Proteomes of in vitro polarised classical and pathogenic Th2 cells from wild-type and T cell-specific HDAC1-knockout mice

Naive CD4+ T cells were isolated from the spleen and lymph nodes of wild-type mice and of mice lacking histone deacetylase 1 (HDAC1) in T cells. The cells were activated with anti-CD3 and anti-CD28 for three days under classical Th2 conditions (IL-4, IL-2 and antibodies blocking IFN-γ and TGF-β), or under pathogenic Th2 (pTh2) conditions that add the epithelial cytokine TSLP and an agonist antibody to the TNF-receptor family member GITR. HDAC1 removes acetyl groups from histones and is a core enzyme of corepressor complexes such as NuRD, so it generally keeps chromatin closed. Pathogenic Th2 cells are the highly inflammatory helper T cells that drive allergic asthma and make large amounts of IL-5 and IL-13.

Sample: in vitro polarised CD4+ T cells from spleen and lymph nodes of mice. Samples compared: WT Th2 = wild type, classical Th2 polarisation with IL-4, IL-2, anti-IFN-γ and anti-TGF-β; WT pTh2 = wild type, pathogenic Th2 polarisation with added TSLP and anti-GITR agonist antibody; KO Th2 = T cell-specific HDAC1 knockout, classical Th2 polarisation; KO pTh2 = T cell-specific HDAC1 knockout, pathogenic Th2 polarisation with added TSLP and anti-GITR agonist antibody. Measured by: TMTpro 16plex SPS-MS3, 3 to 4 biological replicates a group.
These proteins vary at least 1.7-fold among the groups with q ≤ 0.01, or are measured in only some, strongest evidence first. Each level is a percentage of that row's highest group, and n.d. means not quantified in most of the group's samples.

Histone deacetylase 1 (Hdac1): WT Th2 = 100, WT pTh2 = 97, KO Th2 = 20, KO pTh2 = 23; Vitamin D3 receptor (Vdr): WT Th2 = 10, WT pTh2 = 23, KO Th2 = 44, KO pTh2 = 100; Synaptic vesicle membrane protein VAT-1 homolog (Vat1): WT Th2 = 37, WT pTh2 = 26, KO Th2 = 100, KO pTh2 = 70; Histidine decarboxylase (Hdc): WT Th2 = 16, WT pTh2 = 13, KO Th2 = 100, KO pTh2 = 19; Cellular retinoic acid-binding protein 2 (Crabp2): WT Th2 = 34, WT pTh2 = 35, KO Th2 = 100, KO pTh2 = 87; Metastasis-associated protein MTA1 (Mta1): WT Th2 = 100, WT pTh2 = 94, KO Th2 = 48, KO pTh2 = 52; Interleukin-21 (Il21): WT Th2 = 17, WT pTh2 = 100, KO Th2 = 24, KO pTh2 = 93; Metastasis-associated protein MTA2 (Mta2): WT Th2 = 100, WT pTh2 = 96, KO Th2 = 44, KO pTh2 = 50; Galectin-7 (Lgals7): WT Th2 = 38, WT pTh2 = 27, KO Th2 = 100, KO pTh2 = 66; Interleukin-13 (Il13): WT Th2 = 16, WT pTh2 = 78, KO Th2 = 26, KO pTh2 = 100; Rho guanine nucleotide exchange factor 40 (Arhgef40): WT Th2 = 21, WT pTh2 = 34, KO Th2 = 84, KO pTh2 = 100; Scinderin (Scin): WT Th2 = 33, WT pTh2 = 99, KO Th2 = 25, KO pTh2 = 100; Urokinase plasminogen activator surface receptor (Plaur): WT Th2 = 28, WT pTh2 = 100, KO Th2 = 26, KO pTh2 = 90.
Homer protein homolog 3 (Homer3): WT Th2 = 39, WT pTh2 = 48, KO Th2 = 89, KO pTh2 = 100; Creatine kinase B-type (Ckb): WT Th2 = 44, WT pTh2 = 33, KO Th2 = 100, KO pTh2 = 80; Kelch-like protein 3 (Klhl3): WT Th2 = 21, WT pTh2 = 27, KO Th2 = 57, KO pTh2 = 100; Retinol-binding protein 1 (Rbp1): WT Th2 = 19, WT pTh2 = 32, KO Th2 = 32, KO pTh2 = 100; Synaptogyrin-2 (Syngr2): WT Th2 = 42, WT pTh2 = 52, KO Th2 = 81, KO pTh2 = 100; Cullin-associated NEDD8-dissociated protein 2 (Cand2): WT Th2 = 53, WT pTh2 = 37, KO Th2 = 100, KO pTh2 = 72; Semaphorin-4C (Sema4c): WT Th2 = 36, WT pTh2 = 28, KO Th2 = 100, KO pTh2 = 53; Inhibin beta A chain (Inhba): WT Th2 = 19, WT pTh2 = 56, KO Th2 = 45, KO pTh2 = 100; Centromere protein V (Cenpv): WT Th2 = 100, WT pTh2 = 80, KO Th2 = 49, KO pTh2 = 38; Bcl-2-like protein 11 (Bcl2l11): WT Th2 = 100, WT pTh2 = 58, KO Th2 = 65, KO pTh2 = 32; Aldo-keto reductase family 1 member C13 (Akr1c13): WT Th2 = 49, WT pTh2 = 44, KO Th2 = 100, KO pTh2 = 83; Inducible T-cell costimulator (Icos): WT Th2 = 100, WT pTh2 = 39, KO Th2 = 70, KO pTh2 = 31; Aldo-keto reductase family 1 member C18 (Akr1c18): WT Th2 = 42, WT pTh2 = 100, KO Th2 = 33, KO pTh2 = 89.
Filamin A-interacting protein 1-like (Filip1l): WT Th2 = 100, WT pTh2 = 45, KO Th2 = 92, KO pTh2 = 37; TRPM8 channel-associated factor 2 (Tcaf2): WT Th2 = 41, WT pTh2 = 24, KO Th2 = 100, KO pTh2 = 53; Receptor-type tyrosine-protein phosphatase S (Ptprs): WT Th2 = 55, WT pTh2 = 32, KO Th2 = 100, KO pTh2 = 55; Interferon regulatory factor 2 (Irf2): WT Th2 = 53, WT pTh2 = 47, KO Th2 = 100, KO pTh2 = 91; Interferon-stimulated gene 20 kDa protein (Isg20): WT Th2 = 100, WT pTh2 = 40, KO Th2 = 57, KO pTh2 = 30; Indoleamine 2,3-dioxygenase 1 (Ido1): WT Th2 = 30, WT pTh2 = 100, KO Th2 = 21, KO pTh2 = 51; Protein TANC2 (Tanc2): WT Th2 = 95, WT pTh2 = 36, KO Th2 = 100, KO pTh2 = 35; Deoxyribonuclease-2-alpha (Dnase2): WT Th2 = 63, WT pTh2 = 34, KO Th2 = 100, KO pTh2 = 47; Breast cancer metastasis-suppressor 1 homolog (Brms1): WT Th2 = 100, WT pTh2 = 92, KO Th2 = 54, KO pTh2 = 52; Dual specificity protein phosphatase 3 (Dusp3): WT Th2 = 30, WT pTh2 = 50, KO Th2 = 54, KO pTh2 = 100; Microtubule-associated serine/threonine-protein kinase 4 (Mast4): WT Th2 = 45, WT pTh2 = 100, KO Th2 = 33, KO pTh2 = 72; Inositol polyphosphate-5-phosphatase A (Inpp5a): WT Th2 = 24, WT pTh2 = 35, KO Th2 = 55, KO pTh2 = 100; Parathymosin (Ptms): WT Th2 = 54, WT pTh2 = 40, KO Th2 = 100, KO pTh2 = 71.
L-lactate dehydrogenase B chain (Ldhb): WT Th2 = 60, WT pTh2 = 36, KO Th2 = 100, KO pTh2 = 57; 5'-nucleotidase domain containing 2 (Nt5dc2): WT Th2 = 49, WT pTh2 = 33, KO Th2 = 100, KO pTh2 = 68; Alpha-protein kinase 2 (Alpk2): WT Th2 = 24, WT pTh2 = 39, KO Th2 = 50, KO pTh2 = 100; Forkhead box protein P1 (Foxp1): WT Th2 = 100, WT pTh2 = 56, KO Th2 = 63, KO pTh2 = 28; Interactor protein for cytohesin exchange factors 1 (Ipcef1): WT Th2 = 100, WT pTh2 = 41, KO Th2 = 76, KO pTh2 = 36; Methyl-CpG-binding domain protein 3 (Mbd3): WT Th2 = 100, WT pTh2 = 94, KO Th2 = 52, KO pTh2 = 55; G-protein coupled receptor-associated sorting protein 1 (Gprasp1): WT Th2 = 45, WT pTh2 = 43, KO Th2 = 100, KO pTh2 = 84; Copine-2 (Cpne2): WT Th2 = 57, WT pTh2 = 100, KO Th2 = 35, KO pTh2 = 65; Vitamin K-dependent protein S (Pros1): WT Th2 = 79, WT pTh2 = 35, KO Th2 = 100, KO pTh2 = 39; Protein kinase C and casein kinase substrate in neurons protein 1 (Pacsin1): WT Th2 = 100, WT pTh2 = 38, KO Th2 = 78, KO pTh2 = 39; LanC-like protein 3 (Lancl3): WT Th2 = 100, WT pTh2 = 73, KO Th2 = 47, KO pTh2 = 34; ADP-ribosylation factor-like protein 10 (Arl10): WT Th2 = 32, WT pTh2 = 58, KO Th2 = 56, KO pTh2 = 100; Programmed cell death 1 ligand 2 (Pdcd1lg2): WT Th2 = 35, WT pTh2 = 61, KO Th2 = 85, KO pTh2 = 100.
Nestin (Nes): WT Th2 = 38, WT pTh2 = 36, KO Th2 = 100, KO pTh2 = 70; Septin-8 (Septin8): WT Th2 = 40, WT pTh2 = 72, KO Th2 = 56, KO pTh2 = 100; Tudor and KH domain-containing protein (Tdrkh): WT Th2 = 44, WT pTh2 = 72, KO Th2 = 57, KO pTh2 = 100; Cytoskeleton-associated protein 4 (Ckap4): WT Th2 = 49, WT pTh2 = 58, KO Th2 = 89, KO pTh2 = 100; Pleckstrin homology-like domain family B member 1 (Phldb1): WT Th2 = 43, WT pTh2 = 70, KO Th2 = 73, KO pTh2 = 100; Epoxide hydrolase 1 (Ephx1): WT Th2 = 86, WT pTh2 = 44, KO Th2 = 100, KO pTh2 = 58; Nucleolar protein 4-like (Nol4l): WT Th2 = 39, WT pTh2 = 58, KO Th2 = 66, KO pTh2 = 100; ArfGAP with dual PH domains 1 (Adap1): WT Th2 = 49, WT pTh2 = 100, KO Th2 = 33, KO pTh2 = 87; Rab11 family-interacting protein 5 (Rab11fip5): WT Th2 = 27, WT pTh2 = 29, KO Th2 = 100, KO pTh2 = 77; Early activation antigen CD69 (Cd69): WT Th2 = 83, WT pTh2 = 100, KO Th2 = 42, KO pTh2 = 32; Ankyrin repeat domain-containing protein SOWAHC (Sowahc): WT Th2 = 50, WT pTh2 = 100, KO Th2 = 44, KO pTh2 = 89; Retinoid-inducible serine carboxypeptidase (Scpep1): WT Th2 = 100, WT pTh2 = 65, KO Th2 = 49, KO pTh2 = 38; Tumor necrosis factor ligand superfamily member 10 (Tnfsf10): WT Th2 = 46, WT pTh2 = 33, KO Th2 = 100, KO pTh2 = 45.
Tumor necrosis factor alpha-induced protein 3 (Tnfaip3): WT Th2 = 37, WT pTh2 = 100, KO Th2 = 31, KO pTh2 = 85; Transcriptional-regulating factor 1 (Trerf1): WT Th2 = 100, WT pTh2 = 71, KO Th2 = 62, KO pTh2 = 45; EH domain-containing protein 2 (Ehd2): WT Th2 = 41, WT pTh2 = 87, KO Th2 = 43, KO pTh2 = 100; Transcriptional repressor p66-beta (Gatad2b): WT Th2 = 100, WT pTh2 = 94, KO Th2 = 54, KO pTh2 = 49; Aldo-keto reductase a (Akr1c12): WT Th2 = 57, WT pTh2 = 42, KO Th2 = 100, KO pTh2 = 92; Transcription factor EB (Tfeb): WT Th2 = 64, WT pTh2 = 42, KO Th2 = 100, KO pTh2 = 65; Tripartite motif-containing protein 16 (Trim16): WT Th2 = 50, WT pTh2 = 54, KO Th2 = 100, KO pTh2 = 96; UDP-glucose 6-dehydrogenase (Ugdh): WT Th2 = 66, WT pTh2 = 43, KO Th2 = 100, KO pTh2 = 73; Transmembrane emp24 domain-containing protein 1 (Tmed1): WT Th2 = 44, WT pTh2 = 38, KO Th2 = 100, KO pTh2 = 78; 182 kDa tankyrase-1-binding protein (Tnks1bp1): WT Th2 = 70, WT pTh2 = 44, KO Th2 = 100, KO pTh2 = 75; N-acyl-aromatic-L-amino acid amidohydrolase (carboxylate-forming) (Acy3): WT Th2 = 83, WT pTh2 = 38, KO Th2 = 100, KO pTh2 = 53; Cysteine-rich protein 1 (Crip1): WT Th2 = 37, WT pTh2 = 35, KO Th2 = 93, KO pTh2 = 100; Sin3 histone deacetylase corepressor complex component SDS3 (Suds3): WT Th2 = 100, WT pTh2 = 87, KO Th2 = 63, KO pTh2 = 56.
Cullin-7 (Cul7): WT Th2 = 48, WT pTh2 = 76, KO Th2 = 70, KO pTh2 = 100; Intercellular adhesion molecule 1 (Icam1): WT Th2 = 49, WT pTh2 = 100, KO Th2 = 46, KO pTh2 = 90; Prostaglandin reductase 1 (Ptgr1): WT Th2 = 52, WT pTh2 = 61, KO Th2 = 78, KO pTh2 = 100; Tumor necrosis factor receptor superfamily member 6 (Fas): WT Th2 = 59, WT pTh2 = 100, KO Th2 = 48, KO pTh2 = 97; cAMP-dependent protein kinase type II-alpha regulatory subunit (Prkar2a): WT Th2 = 99, WT pTh2 = 100, KO Th2 = 52, KO pTh2 = 59; BPTF-associated chromatin complex component 1 (Bacc1): WT Th2 = 100, WT pTh2 = 85, KO Th2 = 62, KO pTh2 = 54; Disco interacting protein 2 homolog C (Dip2c): WT Th2 = 74, WT pTh2 = 100, KO Th2 = 49, KO pTh2 = 71; Bifunctional 3'-phosphoadenosine 5'-phosphosulfate synthase 2 (Papss2): WT Th2 = 45, WT pTh2 = 79, KO Th2 = 49, KO pTh2 = 100; Stomatin (Stom): WT Th2 = 38, WT pTh2 = 41, KO Th2 = 90, KO pTh2 = 100; Beta-enolase (Eno3): WT Th2 = 46, WT pTh2 = 46, KO Th2 = 100, KO pTh2 = 72; Regulator of G-protein signaling 1 (Rgs1): WT Th2 = 89, WT pTh2 = 100, KO Th2 = 42, KO pTh2 = 43; Nucleoside diphosphate kinase, mitochondrial (Nme4): WT Th2 = 81, WT pTh2 = 100, KO Th2 = 50, KO pTh2 = 69; RIKEN cDNA D630039A03 gene (D630039A03Rik): WT Th2 = 81, WT pTh2 = 48, KO Th2 = 100, KO pTh2 = 63.
Regulator of G-protein signaling 10 (Rgs10): WT Th2 = 96, WT pTh2 = 50, KO Th2 = 100, KO pTh2 = 53; Alpha-N-acetylglucosaminidase (Naglu): WT Th2 = 89, WT pTh2 = 48, KO Th2 = 100, KO pTh2 = 52; SH2 domain-containing protein 1A (Sh2d1a): WT Th2 = 39, WT pTh2 = 52, KO Th2 = 51, KO pTh2 = 100; Tyrosine-protein kinase JAK3 (Jak3): WT Th2 = 85, WT pTh2 = 100, KO Th2 = 47, KO pTh2 = 50; Guanine nucleotide-binding protein G(I)/G(S)/G(O) subunit gamma-2 (Gng2): WT Th2 = 100, WT pTh2 = 68, KO Th2 = 64, KO pTh2 = 49; Catalase (Cat): WT Th2 = 72, WT pTh2 = 54, KO Th2 = 100, KO pTh2 = 67; Xanthine dehydrogenase/oxidase (Xdh): WT Th2 = 73, WT pTh2 = 42, KO Th2 = 100, KO pTh2 = 40; Zyxin (Zyx): WT Th2 = 65, WT pTh2 = 54, KO Th2 = 100, KO pTh2 = 80; Suppressor of tumorigenicity 14 protein homolog (St14): WT Th2 = 100, WT pTh2 = 70, KO Th2 = 74, KO pTh2 = 40; Gelsolin (Gsn): WT Th2 = 45, WT pTh2 = 54, KO Th2 = 89, KO pTh2 = 100; Peripheral plasma membrane protein CASK (Cask): WT Th2 = 54, WT pTh2 = 49, KO Th2 = 100, KO pTh2 = 75; Inverted formin-2 (Inf2): WT Th2 = 57, WT pTh2 = 71, KO Th2 = 80, KO pTh2 = 100; Epithelial-stromal interaction protein 1 (Epsti1): WT Th2 = 88, WT pTh2 = 57, KO Th2 = 100, KO pTh2 = 55.
Flavin reductase (NADPH) (Blvrb): WT Th2 = 50, WT pTh2 = 41, KO Th2 = 100, KO pTh2 = 79; Acyl-coenzyme A thioesterase THEM4 (Them4): WT Th2 = 70, WT pTh2 = 100, KO Th2 = 54, KO pTh2 = 88; Galectin-1 (Lgals1): WT Th2 = 46, WT pTh2 = 66, KO Th2 = 69, KO pTh2 = 100; Cytoplasmic polyadenylation element-binding protein 4 (Cpeb4): WT Th2 = 51, WT pTh2 = 81, KO Th2 = 64, KO pTh2 = 100; Deoxynucleotidyltransferase terminal-interacting protein 1 (Dnttip1): WT Th2 = 100, WT pTh2 = 98, KO Th2 = 57, KO pTh2 = 60; High mobility group nucleosome-binding domain-containing protein 3 (Hmgn3): WT Th2 = 56, WT pTh2 = 49, KO Th2 = 100, KO pTh2 = 78; Serpin B6 (Serpinb6): WT Th2 = 46, WT pTh2 = 77, KO Th2 = 46, KO pTh2 = 100; EMILIN-1 (Emilin1): WT Th2 = 40, WT pTh2 = 54, KO Th2 = 83, KO pTh2 = 100; Intraflagellar transport protein 22 homolog (Ift22): WT Th2 = 57, WT pTh2 = 63, KO Th2 = 99, KO pTh2 = 100; Disks large homolog 3 (Dlg3): WT Th2 = 62, WT pTh2 = 43, KO Th2 = 100, KO pTh2 = 68; Receptor-type tyrosine-protein phosphatase F (Ptprf): WT Th2 = 66, WT pTh2 = 40, KO Th2 = 100, KO pTh2 = 68; Interferon regulatory factor 5 (Irf5): WT Th2 = 65, WT pTh2 = 100, KO Th2 = 49, KO pTh2 = 90; Protein tweety homolog 3 (Ttyh3): WT Th2 = 57, WT pTh2 = 41, KO Th2 = 100, KO pTh2 = 68.
Plectin (Plec): WT Th2 = 50, WT pTh2 = 67, KO Th2 = 74, KO pTh2 = 100; Piezo-type mechanosensitive ion channel component 1 (Piezo1): WT Th2 = 61, WT pTh2 = 100, KO Th2 = 56, KO pTh2 = 85; Epsin-2 (Epn2): WT Th2 = 52, WT pTh2 = 88, KO Th2 = 47, KO pTh2 = 100; CD99 antigen-like protein 2 (Cd99l2): WT Th2 = 72, WT pTh2 = 52, KO Th2 = 100, KO pTh2 = 69; Estradiol 17-beta-dehydrogenase 11 (Hsd17b11): WT Th2 = 52, WT pTh2 = 79, KO Th2 = 65, KO pTh2 = 100; Tyrosine-protein phosphatase non-receptor type 5 (Ptpn5): WT Th2 = 100, WT pTh2 = 65, KO Th2 = 56, KO pTh2 = 47; Dedicator of cytokinesis protein 6 (Dock6): WT Th2 = 56, WT pTh2 = 42, KO Th2 = 100, KO pTh2 = 77; Cdc42-interacting protein 4 (Trip10): WT Th2 = 43, WT pTh2 = 50, KO Th2 = 84, KO pTh2 = 100; Protease-associated domain-containing protein 1 (Pradc1): WT Th2 = 79, WT pTh2 = 46, KO Th2 = 100, KO pTh2 = 51; Inositol polyphosphate-4-phosphatase type I A (Inpp4a): WT Th2 = 87, WT pTh2 = 51, KO Th2 = 100, KO pTh2 = 63; Metastasis-associated protein MTA3 (Mta3): WT Th2 = 94, WT pTh2 = 100, KO Th2 = 45, KO pTh2 = 57; Plastin-3 (Pls3): WT Th2 = 44, WT pTh2 = 57, KO Th2 = 59, KO pTh2 = 100; Beta-galactosidase (Glb1): WT Th2 = 60, WT pTh2 = 48, KO Th2 = 100, KO pTh2 = 84.
Syndecan-4 (Sdc4): WT Th2 = 67, WT pTh2 = 100, KO Th2 = 52, KO pTh2 = 98; GDP-fucose protein O-fucosyltransferase 4 (Fut11): WT Th2 = 66, WT pTh2 = 55, KO Th2 = 100, KO pTh2 = 83; Meiotic nuclear division protein 1 homolog (Mnd1): WT Th2 = 100, WT pTh2 = 68, KO Th2 = 86, KO pTh2 = 48; Guanylate-binding protein 2 (Gbp2): WT Th2 = 91, WT pTh2 = 100, KO Th2 = 45, KO pTh2 = 58; Zinc finger protein 296 (Znf296): WT Th2 = 92, WT pTh2 = 100, KO Th2 = 56, KO pTh2 = 62; E3 ubiquitin-protein ligase RNF19B (Rnf19b): WT Th2 = 46, WT pTh2 = 100, KO Th2 = 55, KO pTh2 = 87; ETS domain-containing protein Elk-4 (Elk4): WT Th2 = 100, WT pTh2 = 59, KO Th2 = 83, KO pTh2 = 50; Multifunctional procollagen lysine hydroxylase and glycosyltransferase LH3 (Plod3): WT Th2 = 54, WT pTh2 = 73, KO Th2 = 77, KO pTh2 = 100; Argininosuccinate synthase (Ass1): WT Th2 = 69, WT pTh2 = 57, KO Th2 = 100, KO pTh2 = 90; GTP-binding protein RAD (Rrad): WT Th2 = 64, WT pTh2 = 87, KO Th2 = 50, KO pTh2 = 100; Schlafen family member 5 (Slfn5): WT Th2 = 47, WT pTh2 = 72, KO Th2 = 58, KO pTh2 = 100; Phosphomevalonate kinase (Pmvk): WT Th2 = 88, WT pTh2 = 55, KO Th2 = 100, KO pTh2 = 63; Monocarboxylate transporter 10 (Slc16a10): WT Th2 = 100, WT pTh2 = 90, KO Th2 = 56, KO pTh2 = 61.
TNF receptor-associated factor 5 (Traf5): WT Th2 = 82, WT pTh2 = 49, KO Th2 = 100, KO pTh2 = 63; CAP-Gly domain-containing linker protein 2 (Clip2): WT Th2 = 47, WT pTh2 = 60, KO Th2 = 86, KO pTh2 = 100; Neutrophil cytosol factor 4 (Ncf4): WT Th2 = 69, WT pTh2 = 100, KO Th2 = 56, KO pTh2 = 89; Basal cell adhesion molecule (Bcam): WT Th2 = 53, WT pTh2 = 51, KO Th2 = 100, KO pTh2 = 84; Zinc finger protein 362 (Zfp362): WT Th2 = 100, WT pTh2 = 68, KO Th2 = 82, KO pTh2 = 53; Nck-associated protein 1 (Nckap1): WT Th2 = 51, WT pTh2 = 80, KO Th2 = 62, KO pTh2 = 100; GTP-binding protein (Ifi47): WT Th2 = 100, WT pTh2 = 63, KO Th2 = 96, KO pTh2 = 54; Schlafen family member 1 (Slfn1): WT Th2 = 100, WT pTh2 = 55, KO Th2 = 97, KO pTh2 = 61; Destrin (Dstn): WT Th2 = 81, WT pTh2 = 100, KO Th2 = 57, KO pTh2 = 79; Zinc transporter ZIP4 (Slc39a4): WT Th2 = 54, WT pTh2 = 69, KO Th2 = 65, KO pTh2 = 100; 1-acyl-sn-glycerol-3-phosphate acyltransferase delta (Agpat4): WT Th2 = 51, WT pTh2 = 82, KO Th2 = 61, KO pTh2 = 100; Rho GTPase-activating protein 5 (Arhgap5): WT Th2 = 55, WT pTh2 = 63, KO Th2 = 79, KO pTh2 = 100; Major vault protein (Mvp): WT Th2 = 52, WT pTh2 = 71, KO Th2 = 70, KO pTh2 = 100.
Tensin-1 (Tns1/Tns2/Tns3): WT Th2 = 92, WT pTh2 = 54, KO Th2 = 100, KO pTh2 = 56; Beta/gamma crystallin domain-containing protein 3 (Crybg3): WT Th2 = 64, WT pTh2 = 100, KO Th2 = 58, KO pTh2 = 87; Putative helicase MOV-10 (Mov10): WT Th2 = 54, WT pTh2 = 53, KO Th2 = 81, KO pTh2 = 100; Pleckstrin homology domain-containing family F member 1 (Plekhf1): WT Th2 = 70, WT pTh2 = 55, KO Th2 = 100, KO pTh2 = 64; Centrosomal protein of 41 kDa (Cep41): WT Th2 = 67, WT pTh2 = 53, KO Th2 = 100, KO pTh2 = 89; Mitogen-activated protein kinase kinase kinase 3 (Map3k3): WT Th2 = 56, WT pTh2 = 58, KO Th2 = 78, KO pTh2 = 100; Tripartite motif-containing protein 30A (Trim30a): WT Th2 = 79, WT pTh2 = 100, KO Th2 = 55, KO pTh2 = 78; H(+)/Cl(-) exchange transporter 6 (Clcn6): WT Th2 = 69, WT pTh2 = 53, KO Th2 = 100, KO pTh2 = 87; MTRF1L release factor glutamine methyltransferase (Hemk1): WT Th2 = 79, WT pTh2 = 100, KO Th2 = 55, KO pTh2 = 67; Coiled-coil domain-containing protein 137 (Ccdc137): WT Th2 = 70, WT pTh2 = 100, KO Th2 = 52, KO pTh2 = 78; Solute carrier family 53 member 1 (Xpr1): WT Th2 = 57, WT pTh2 = 63, KO Th2 = 80, KO pTh2 = 100; Synaptonemal complex central element protein 2 (Syce2): WT Th2 = 100, WT pTh2 = 91, KO Th2 = 63, KO pTh2 = 56; Glycerol-3-phosphate acyltransferase 3 (Gpat3): WT Th2 = 54, WT pTh2 = 82, KO Th2 = 63, KO pTh2 = 100.
Phosphatase and actin regulator (Phactr2): WT Th2 = 100, WT pTh2 = 77, KO Th2 = 84, KO pTh2 = 58; Protein Niban 1 (Niban1): WT Th2 = 84, WT pTh2 = 100, KO Th2 = 55, KO pTh2 = 76; D-glutamate cyclase, mitochondrial (Dglucy): WT Th2 = 85, WT pTh2 = 100, KO Th2 = 55, KO pTh2 = 100; Coiled-coil domain-containing protein 15 (Ccdc15): WT Th2 = 100, WT pTh2 = 71, KO Th2 = 90, KO pTh2 = 58; Pre-mRNA-processing factor 40 homolog B (Prpf40b): WT Th2 = 55, WT pTh2 = 56, KO Th2 = 95, KO pTh2 = 100; Steryl-sulfatase (Sts): WT Th2 = 85, WT pTh2 = 55, KO Th2 = 100, KO pTh2 = 65; Ras GTPase-activating protein 1 (Rasa1): WT Th2 = 100, WT pTh2 = 58, KO Th2 = 92, KO pTh2 = 60; CD27 antigen (Cd27): WT Th2 = 100, WT pTh2 = 80, KO Th2 = 75, KO pTh2 = 57; Bis(5'-adenosyl)-triphosphatase enpp4 (Enpp4): WT Th2 = 80, WT pTh2 = 100, KO Th2 = 57, KO pTh2 = 86; Phospholipid transfer protein C2CD2L (C2cd2l): WT Th2 = 57, WT pTh2 = 75, KO Th2 = 74, KO pTh2 = 100; Lymphotoxin-beta (Ltb): WT Th2 = 85, WT pTh2 = 100, KO Th2 = 57, KO pTh2 = 66; Ectonucleoside triphosphate diphosphohydrolase 1 (Entpd1): WT Th2 = 67, WT pTh2 = 57, KO Th2 = 100, KO pTh2 = 58; Nck-associated protein 5-like (Nckap5l): WT Th2 = 58, WT pTh2 = 69, KO Th2 = 79, KO pTh2 = 100.

HDAC1 is much lower in both knockout groups, and its NuRD complex partners MTA1, MTA2 and GATAD2B are about halved, consistent with the complex being destabilised when its catalytic subunit is lost. The type 2 cytokine IL-13, together with IL-21 and the urokinase receptor PLAUR, is higher under pathogenic than under classical polarisation in both genotypes. Wild-type and knockout cells came from different mice, so some differences between genotypes may reflect the animals as well as HDAC1.